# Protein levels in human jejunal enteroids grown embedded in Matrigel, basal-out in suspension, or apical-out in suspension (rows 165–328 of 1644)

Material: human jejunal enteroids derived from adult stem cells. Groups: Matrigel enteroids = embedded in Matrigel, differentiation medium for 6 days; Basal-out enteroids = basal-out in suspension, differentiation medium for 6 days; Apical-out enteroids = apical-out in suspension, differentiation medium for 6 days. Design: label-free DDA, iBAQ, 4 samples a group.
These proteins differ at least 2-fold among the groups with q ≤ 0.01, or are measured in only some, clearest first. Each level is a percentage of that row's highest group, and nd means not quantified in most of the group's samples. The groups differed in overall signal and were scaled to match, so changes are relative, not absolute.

NAT1 (Arylamine N-acetyltransferase 1): Matrigel enteroids = 8, Basal-out enteroids = 42, Apical-out enteroids = 100; ANO9 (Anoctamin-9): Matrigel enteroids = 13, Basal-out enteroids = 100, Apical-out enteroids = 59; PCK2 (Phosphoenolpyruvate carboxykinase [GTP], mitochondrial): Matrigel enteroids = 14, Basal-out enteroids = 48, Apical-out enteroids = 100; ASS1 (Argininosuccinate synthase): Matrigel enteroids = 10, Basal-out enteroids = 46, Apical-out enteroids = 100; TPPP3 (Tubulin polymerization-promoting protein family member 3): Matrigel enteroids = 100, Basal-out enteroids = 9, Apical-out enteroids = 36; BCAM (Basal cell adhesion molecule): Matrigel enteroids = 100, Basal-out enteroids = 11, Apical-out enteroids = 49; SDCBP (Syntenin-1): Matrigel enteroids = 22, Basal-out enteroids = 100, Apical-out enteroids = 15; GIGYF2 (GRB10-interacting GYF protein 2): Matrigel enteroids = 100, Basal-out enteroids = 77, Apical-out enteroids = 7; BTD (Biotinidase): Matrigel enteroids = 5, Basal-out enteroids = 18, Apical-out enteroids = 100; SMC4 (Structural maintenance of chromosomes protein 4): Matrigel enteroids = 100, Basal-out enteroids = 40, Apical-out enteroids = 7; CYP51A1 (Lanosterol 14-alpha demethylase): Matrigel enteroids = 89, Basal-out enteroids = 100, Apical-out enteroids = 14; WDR6 (tRNA (34-2'-O)-methyltransferase regulator WDR6): Matrigel enteroids = 100, Basal-out enteroids = 19, Apical-out enteroids = 11; PSENEN (Gamma-secretase subunit PEN-2): Matrigel enteroids = 19, Basal-out enteroids = 69, Apical-out enteroids = 100; CD44 (CD44 antigen): Matrigel enteroids = 100, Basal-out enteroids = 20, Apical-out enteroids = 9; P3H1 (Prolyl 3-hydroxylase 1): Matrigel enteroids = 100, Basal-out enteroids = 17, Apical-out enteroids = 14; LCP1 (Plastin-2): Matrigel enteroids = 17, Basal-out enteroids = 38, Apical-out enteroids = 100; SLC25A12 (Electrogenic aspartate/glutamate antiporter SLC25A12, mitochondrial): Matrigel enteroids = 94, Basal-out enteroids = 13, Apical-out enteroids = 100; TOR4A (Torsin-4A): Matrigel enteroids = 43, Basal-out enteroids = 100, Apical-out enteroids = 8; NOC4L (Nucleolar complex protein 4 homolog): Matrigel enteroids = 100, Basal-out enteroids = 62, Apical-out enteroids = 14; RBP2 (Retinol-binding protein 2): Matrigel enteroids = 7, Basal-out enteroids = 25, Apical-out enteroids = 100; PPL (Periplakin): Matrigel enteroids = 37, Basal-out enteroids = 14, Apical-out enteroids = 100; AMACR (Alpha-methylacyl-CoA racemase): Matrigel enteroids = 13, Basal-out enteroids = 52, Apical-out enteroids = 100; ARHGAP8 (Rho GTPase-activating protein 8): Matrigel enteroids = 100, Basal-out enteroids = 43, Apical-out enteroids = 13; SH3BP4 (SH3 domain-binding protein 4): Matrigel enteroids = 100, Basal-out enteroids = 79, Apical-out enteroids = 9; PCSK5 (Proprotein convertase subtilisin/kexin type 5): Matrigel enteroids = 11, Basal-out enteroids = 26, Apical-out enteroids = 100; MYL9 (Myosin regulatory light polypeptide 9): Matrigel enteroids = 24, Basal-out enteroids = 8, Apical-out enteroids = 100; RFC4 (Replication factor C subunit 4): Matrigel enteroids = 100, Basal-out enteroids = 54, Apical-out enteroids = 15; ACADSB (Short/branched chain specific acyl-CoA dehydrogenase, mitochondrial): Matrigel enteroids = 15, Basal-out enteroids = 31, Apical-out enteroids = 100; ANKS4B (Ankyrin repeat and SAM domain-containing protein 4B): Matrigel enteroids = 10, Basal-out enteroids = 70, Apical-out enteroids = 100.
BAG2 (BAG family molecular chaperone regulator 2): Matrigel enteroids = 100, Basal-out enteroids = 45, Apical-out enteroids = 14; NDRG1 (Protein NDRG1): Matrigel enteroids = 21, Basal-out enteroids = 37, Apical-out enteroids = 100; SHROOM3 (Protein Shroom3): Matrigel enteroids = 13, Basal-out enteroids = 28, Apical-out enteroids = 100; CLIC5 (Chloride intracellular channel protein 5): Matrigel enteroids = 13, Basal-out enteroids = 30, Apical-out enteroids = 100; SLC25A15 (Mitochondrial ornithine transporter 1): Matrigel enteroids = 15, Basal-out enteroids = 40, Apical-out enteroids = 100; SLC1A5 (Neutral amino acid transporter B(0)): Matrigel enteroids = 100, Basal-out enteroids = 62, Apical-out enteroids = 11; NASP (Nuclear autoantigenic sperm protein): Matrigel enteroids = 100, Basal-out enteroids = 43, Apical-out enteroids = 16; NACC1 (Nucleus accumbens-associated protein 1): Matrigel enteroids = 100, Basal-out enteroids = 70, Apical-out enteroids = 14; TESC (Calcineurin B homologous protein 3): Matrigel enteroids = 100, Basal-out enteroids = 15, Apical-out enteroids = 23; NUF2 (Kinetochore protein Nuf2): Matrigel enteroids = 13, Basal-out enteroids = 63, Apical-out enteroids = 100; TXNRD1 (Thioredoxin reductase 1, cytoplasmic): Matrigel enteroids = 19, Basal-out enteroids = 51, Apical-out enteroids = 100; SI (Sucrase-isomaltase, intestinal): Matrigel enteroids = 13, Basal-out enteroids = 27, Apical-out enteroids = 100; CASP7 (Caspase-7): Matrigel enteroids = 13, Basal-out enteroids = 69, Apical-out enteroids = 100; AHCYL2 (Adenosylhomocysteinase 3): Matrigel enteroids = 17, Basal-out enteroids = 76, Apical-out enteroids = 100; SDCBP2 (Syntenin-2): Matrigel enteroids = 6, Basal-out enteroids = 100, Apical-out enteroids = 77; UGT2A3 (UDP-glucuronosyltransferase 2A3): Matrigel enteroids = 3, Basal-out enteroids = 17, Apical-out enteroids = 100; FAM83E (Protein FAM83E): Matrigel enteroids = 12, Basal-out enteroids = 100, Apical-out enteroids = 43; PEPD (Xaa-Pro dipeptidase): Matrigel enteroids = 15, Basal-out enteroids = 36, Apical-out enteroids = 100; ANXA6 (Annexin A6): Matrigel enteroids = 100, Basal-out enteroids = 21, Apical-out enteroids = 30; AGMAT (Guanidino acid hydrolase, mitochondrial): Matrigel enteroids = 15, Basal-out enteroids = 94, Apical-out enteroids = 100; LGALS3BP (Galectin-3-binding protein): Matrigel enteroids = 37, Basal-out enteroids = 100, Apical-out enteroids = 19; ANO10 (Anoctamin-10): Matrigel enteroids = 7, Basal-out enteroids = 45, Apical-out enteroids = 100; GSDMB (Gasdermin-B): Matrigel enteroids = 15, Basal-out enteroids = 86, Apical-out enteroids = 100; PROM2 (Prominin-2): Matrigel enteroids = 57, Basal-out enteroids = 100, Apical-out enteroids = 10; HEPH (Hephaestin): Matrigel enteroids = 14, Basal-out enteroids = 100, Apical-out enteroids = 69; BPNT1 (3'(2'),5'-bisphosphate nucleotidase 1): Matrigel enteroids = 20, Basal-out enteroids = 66, Apical-out enteroids = 100; OAT (Ornithine aminotransferase, mitochondrial): Matrigel enteroids = 18, Basal-out enteroids = 22, Apical-out enteroids = 100; COBLL1 (Cordon-bleu protein-like 1): Matrigel enteroids = 17, Basal-out enteroids = 29, Apical-out enteroids = 100; MFN2 (Mitofusin-2): Matrigel enteroids = 17, Basal-out enteroids = 63, Apical-out enteroids = 100.
EPHA1 (Ephrin type-A receptor 1): Matrigel enteroids = 100, Basal-out enteroids = 90, Apical-out enteroids = 12; POLD2 (DNA polymerase delta subunit 2): Matrigel enteroids = 100, Basal-out enteroids = 47, Apical-out enteroids = 12; DDX50 (ATP-dependent RNA helicase DDX50): Matrigel enteroids = 100, Basal-out enteroids = 48, Apical-out enteroids = 14; HSPA12A (Heat shock 70 kDa protein 12A): Matrigel enteroids = 100, Basal-out enteroids = 16, Apical-out enteroids = 27; SLC3A1 (Amino acid transporter heavy chain SLC3A1): Matrigel enteroids = 4, Basal-out enteroids = 12, Apical-out enteroids = 100; IDNK (Probable gluconokinase): Matrigel enteroids = 12, Basal-out enteroids = 56, Apical-out enteroids = 100; APP (Amyloid-beta precursor protein): Matrigel enteroids = 100, Basal-out enteroids = 48, Apical-out enteroids = 13; ABAT (4-aminobutyrate aminotransferase, mitochondrial): Matrigel enteroids = 17, Basal-out enteroids = 50, Apical-out enteroids = 100; UGT1A1 (UDP-glucuronosyltransferase 1A1): Matrigel enteroids = 9, Basal-out enteroids = 100, Apical-out enteroids = 89; TNFAIP2 (Tumor necrosis factor alpha-induced protein 2): Matrigel enteroids = 11, Basal-out enteroids = 59, Apical-out enteroids = 100; PUS7 (Pseudouridylate synthase 7 homolog): Matrigel enteroids = 100, Basal-out enteroids = 47, Apical-out enteroids = 14; EPHX1 (Epoxide hydrolase 1): Matrigel enteroids = 15, Basal-out enteroids = 27, Apical-out enteroids = 100; APOB (Apolipoprotein B-100): Matrigel enteroids = 15, Basal-out enteroids = 55, Apical-out enteroids = 100; APOL2 (Apolipoprotein L2): Matrigel enteroids = 8, Basal-out enteroids = 49, Apical-out enteroids = 100; PHC2 (Polyhomeotic-like protein 2): Matrigel enteroids = 100, Basal-out enteroids = 49, Apical-out enteroids = 15; ARIH2 (E3 ubiquitin-protein ligase ARIH2): Matrigel enteroids = 4, Basal-out enteroids = 69, Apical-out enteroids = 100; PYCR1 (Pyrroline-5-carboxylate reductase 1, mitochondrial): Matrigel enteroids = 100, Basal-out enteroids = 80, Apical-out enteroids = 22; ITGA6 (Integrin alpha-6): Matrigel enteroids = 100, Basal-out enteroids = 71, Apical-out enteroids = 22; EHBP1 (EH domain-binding protein 1): Matrigel enteroids = 100, Basal-out enteroids = 17, Apical-out enteroids = 9; Akr1d1 (Aldo-keto reductase family 1 member D1): Matrigel enteroids = 18, Basal-out enteroids = 92, Apical-out enteroids = 100; PTGR1 (Prostaglandin reductase 1): Matrigel enteroids = 15, Basal-out enteroids = 32, Apical-out enteroids = 100; MCM6 (DNA replication licensing factor MCM6): Matrigel enteroids = 100, Basal-out enteroids = 45, Apical-out enteroids = 7; MSH6 (DNA mismatch repair protein Msh6): Matrigel enteroids = 100, Basal-out enteroids = 39, Apical-out enteroids = 15; ARG2 (Arginase-2, mitochondrial): Matrigel enteroids = 8, Basal-out enteroids = 35, Apical-out enteroids = 100; NOLC1 (Nucleolar and coiled-body phosphoprotein 1): Matrigel enteroids = 100, Basal-out enteroids = 65, Apical-out enteroids = 9; NOP14 (Nucleolar protein 14): Matrigel enteroids = 100, Basal-out enteroids = 56, Apical-out enteroids = 8; RILP (Rab-interacting lysosomal protein): Matrigel enteroids = 13, Basal-out enteroids = 30, Apical-out enteroids = 100; HECTD3 (E3 ubiquitin-protein ligase HECTD3): Matrigel enteroids = 22, Basal-out enteroids = 52, Apical-out enteroids = 100; YES1 (Tyrosine-protein kinase Yes): Matrigel enteroids = 9, Basal-out enteroids = 83, Apical-out enteroids = 100.
CBR3 (Carbonyl reductase [NADPH] 3): Matrigel enteroids = 13, Basal-out enteroids = 31, Apical-out enteroids = 100; SDSL (Serine dehydratase-like): Matrigel enteroids = 16, Basal-out enteroids = 25, Apical-out enteroids = 100; TASOR (Protein TASOR): Matrigel enteroids = 100, Basal-out enteroids = 40, Apical-out enteroids = 9; NR2C2AP (Nuclear receptor 2C2-associated protein): Matrigel enteroids = 100, Basal-out enteroids = 63, Apical-out enteroids = 11; CRYL1 (Lambda-crystallin homolog): Matrigel enteroids = 22, Basal-out enteroids = 83, Apical-out enteroids = 100; DHRS3 (Short-chain dehydrogenase/reductase 3): Matrigel enteroids = 18, Basal-out enteroids = 72, Apical-out enteroids = 100; MPG (DNA-3-methyladenine glycosylase): Matrigel enteroids = 100, Basal-out enteroids = 34, Apical-out enteroids = 13; MTARC2 (Mitochondrial amidoxime reducing component 2): Matrigel enteroids = 20, Basal-out enteroids = 31, Apical-out enteroids = 100; TXNIP (Thioredoxin-interacting protein): Matrigel enteroids = 100, Basal-out enteroids = 27, Apical-out enteroids = 18; CALML4 (Calmodulin-like protein 4): Matrigel enteroids = 10, Basal-out enteroids = 77, Apical-out enteroids = 100; DPYSL2 (Dihydropyrimidinase-related protein 2): Matrigel enteroids = 100, Basal-out enteroids = 26, Apical-out enteroids = 50; ATRN (Attractin): Matrigel enteroids = 12, Basal-out enteroids = 100, Apical-out enteroids = 45; SORT1 (Sortilin): Matrigel enteroids = 100, Basal-out enteroids = 45, Apical-out enteroids = 9; NPM3 (Nucleoplasmin-3): Matrigel enteroids = 100, Basal-out enteroids = 58, Apical-out enteroids = 22; PLSCR3 (Phospholipid scramblase 3): Matrigel enteroids = 100, Basal-out enteroids = 60, Apical-out enteroids = 15; PYCR2 (Pyrroline-5-carboxylate reductase 2): Matrigel enteroids = 100, Basal-out enteroids = 69, Apical-out enteroids = 19; SULT1A1 (Sulfotransferase 1A1): Matrigel enteroids = 10, Basal-out enteroids = 64, Apical-out enteroids = 100; TRAM1 (Translocating chain-associated membrane protein 1): Matrigel enteroids = 21, Basal-out enteroids = 53, Apical-out enteroids = 100; ACADM (Medium-chain specific acyl-CoA dehydrogenase, mitochondrial): Matrigel enteroids = 21, Basal-out enteroids = 37, Apical-out enteroids = 100; IGF2R (Cation-independent mannose-6-phosphate receptor): Matrigel enteroids = 100, Basal-out enteroids = 56, Apical-out enteroids = 19; USP48 (Ubiquitin carboxyl-terminal hydrolase 48): Matrigel enteroids = 100, Basal-out enteroids = 85, Apical-out enteroids = 17; LGALS9 (Galectin-9): Matrigel enteroids = 14, Basal-out enteroids = 100, Apical-out enteroids = 31; ASL (Argininosuccinate lyase): Matrigel enteroids = 21, Basal-out enteroids = 83, Apical-out enteroids = 100; CYP4F2 (Cytochrome P450 4F2): Matrigel enteroids = 11, Basal-out enteroids = 100, Apical-out enteroids = 69; ACSF2 (Medium-chain acyl-CoA ligase ACSF2, mitochondrial): Matrigel enteroids = 18, Basal-out enteroids = 32, Apical-out enteroids = 100; LUZP1 (Leucine zipper protein 1): Matrigel enteroids = 22, Basal-out enteroids = 75, Apical-out enteroids = 100; MECR (Enoyl-[acyl-carrier-protein] reductase, mitochondrial): Matrigel enteroids = 100, Basal-out enteroids = 47, Apical-out enteroids = 17; MGAT3 (Beta-1,4-mannosyl-glycoprotein 4-beta-N-acetylglucosaminyltransferase): Matrigel enteroids = 12, Basal-out enteroids = 62, Apical-out enteroids = 100; LIPA (Lysosomal acid lipase/cholesteryl ester hydrolase): Matrigel enteroids = 10, Basal-out enteroids = 39, Apical-out enteroids = 100.
LXN (Latexin): Matrigel enteroids = 7, Basal-out enteroids = 9, Apical-out enteroids = 100; DTYMK (Thymidylate kinase): Matrigel enteroids = 100, Basal-out enteroids = 40, Apical-out enteroids = 11; SLC27A4 (Long-chain fatty acid transport protein 4): Matrigel enteroids = 20, Basal-out enteroids = 49, Apical-out enteroids = 100; HK1 (Hexokinase-1): Matrigel enteroids = 100, Basal-out enteroids = 22, Apical-out enteroids = 36; SIRT2 (NAD-dependent protein deacetylase sirtuin-2): Matrigel enteroids = 13, Basal-out enteroids = 58, Apical-out enteroids = 100; IKBIP (Inhibitor of nuclear factor kappa-B kinase-interacting protein): Matrigel enteroids = 100, Basal-out enteroids = 12, Apical-out enteroids = 29; CD74 (HLA class II histocompatibility antigen gamma chain): Matrigel enteroids = 9, Basal-out enteroids = 22, Apical-out enteroids = 100; CDK6 (Cyclin-dependent kinase 6): Matrigel enteroids = 100, Basal-out enteroids = 48, Apical-out enteroids = 21; GNA11 (Guanine nucleotide-binding protein subunit alpha-11): Matrigel enteroids = 23, Basal-out enteroids = 63, Apical-out enteroids = 100; CD68 (Macrosialin): Matrigel enteroids = 18, Basal-out enteroids = 50, Apical-out enteroids = 100; SCD (Stearoyl-CoA desaturase): Matrigel enteroids = 100, Basal-out enteroids = 68, Apical-out enteroids = 13; CA12 (Carbonic anhydrase 12): Matrigel enteroids = 86, Basal-out enteroids = 100, Apical-out enteroids = 15; ERAP2 (Endoplasmic reticulum aminopeptidase 2): Matrigel enteroids = 22, Basal-out enteroids = 78, Apical-out enteroids = 100; RBFOX2/RBFOX1/RBFOX3 (RNA binding protein fox-1 homolog 2): Matrigel enteroids = 100, Basal-out enteroids = 61, Apical-out enteroids = 9; PNKP (Bifunctional polynucleotide phosphatase/kinase): Matrigel enteroids = 100, Basal-out enteroids = 56, Apical-out enteroids = 23; GNG10 (Guanine nucleotide-binding protein G(I)/G(S)/G(O) subunit gamma-10): Matrigel enteroids = 100, Basal-out enteroids = 18, Apical-out enteroids = 17; COQ9 (Ubiquinone biosynthesis protein COQ9, mitochondrial): Matrigel enteroids = 7, Basal-out enteroids = 10, Apical-out enteroids = 100; SDR16C5 (Epidermal retinol dehydrogenase 2): Matrigel enteroids = 13, Basal-out enteroids = 95, Apical-out enteroids = 100; SIPA1L3 (Signal-induced proliferation-associated 1-like protein 3): Matrigel enteroids = 8, Basal-out enteroids = 23, Apical-out enteroids = 100; ACSL4 (Long-chain-fatty-acid--CoA ligase 4): Matrigel enteroids = 92, Basal-out enteroids = 100, Apical-out enteroids = 19; HACL1 (2-hydroxyacyl-CoA lyase 1): Matrigel enteroids = 17, Basal-out enteroids = 39, Apical-out enteroids = 100; Tubb3 (Tubulin beta-3 chain): Matrigel enteroids = 8, Basal-out enteroids = 100, Apical-out enteroids = 84; HTATIP2 (Protein HTATIP2): Matrigel enteroids = 15, Basal-out enteroids = 63, Apical-out enteroids = 100; DDX10 (Probable ATP-dependent RNA helicase DDX10): Matrigel enteroids = 100, Basal-out enteroids = 45, Apical-out enteroids = 16; CHRAC1 (Chromatin accessibility complex protein 1): Matrigel enteroids = 100, Basal-out enteroids = 76, Apical-out enteroids = 14; GCLC (Glutamate--cysteine ligase catalytic subunit): Matrigel enteroids = 24, Basal-out enteroids = 30, Apical-out enteroids = 100; MT-CO1 (Cytochrome c oxidase subunit 1): Matrigel enteroids = 15, Basal-out enteroids = 100, Apical-out enteroids = 66; PLIN2 (Perilipin-2): Matrigel enteroids = 18, Basal-out enteroids = 51, Apical-out enteroids = 100; HGD (Homogentisate 1,2-dioxygenase): Matrigel enteroids = 28, Basal-out enteroids = 72, Apical-out enteroids = 100.
LRRC8A (Volume-regulated anion channel subunit LRRC8A): Matrigel enteroids = 100, Basal-out enteroids = 57, Apical-out enteroids = 17; CEMIP (Cell migration-inducing and hyaluronan-binding protein): Matrigel enteroids = 100, Basal-out enteroids = 16, Apical-out enteroids = 21; CDH17 (Cadherin-17): Matrigel enteroids = 20, Basal-out enteroids = 100, Apical-out enteroids = 25; LAMA1 (Laminin subunit alpha-1): Matrigel enteroids = 50, Basal-out enteroids = 100, Apical-out enteroids = 16; AACS (Acetoacetyl-CoA synthetase): Matrigel enteroids = 100, Basal-out enteroids = 74, Apical-out enteroids = 24; LRRC75A (Leucine-rich repeat-containing protein 75A): Matrigel enteroids = 15, Basal-out enteroids = 40, Apical-out enteroids = 100; C11orf54 (Ester hydrolase C11orf54): Matrigel enteroids = 24, Basal-out enteroids = 48, Apical-out enteroids = 100; WDR36 (WD repeat-containing protein 36): Matrigel enteroids = 100, Basal-out enteroids = 54, Apical-out enteroids = 19; TKFC (Triokinase/FMN cyclase): Matrigel enteroids = 20, Basal-out enteroids = 79, Apical-out enteroids = 100; DCK (Deoxycytidine kinase): Matrigel enteroids = 100, Basal-out enteroids = 72, Apical-out enteroids = 21; UGT1A6 (UDP-glucuronosyltransferase 1A6): Matrigel enteroids = 15, Basal-out enteroids = 73, Apical-out enteroids = 100; ZZEF1 (Zinc finger ZZ-type and EF-hand domain-containing protein 1): Matrigel enteroids = 18, Basal-out enteroids = 37, Apical-out enteroids = 100; GALM (Galactose mutarotase): Matrigel enteroids = 19, Basal-out enteroids = 64, Apical-out enteroids = 100; Bcl2l1 (Bcl-2-like protein 1): Matrigel enteroids = 100, Basal-out enteroids = 27, Apical-out enteroids = 19; LIMA1 (LIM domain and actin-binding protein 1): Matrigel enteroids = 24, Basal-out enteroids = 74, Apical-out enteroids = 100; RPL36 (Large ribosomal subunit protein eL36): Matrigel enteroids = 100, Basal-out enteroids = 63, Apical-out enteroids = 18; TSR1 (Pre-rRNA-processing protein TSR1 homolog): Matrigel enteroids = 100, Basal-out enteroids = 50, Apical-out enteroids = 15; IRF2BP2 (Interferon regulatory factor 2-binding protein 2): Matrigel enteroids = 100, Basal-out enteroids = 56, Apical-out enteroids = 16; PRKCD (Protein kinase C delta type): Matrigel enteroids = 19, Basal-out enteroids = 67, Apical-out enteroids = 100.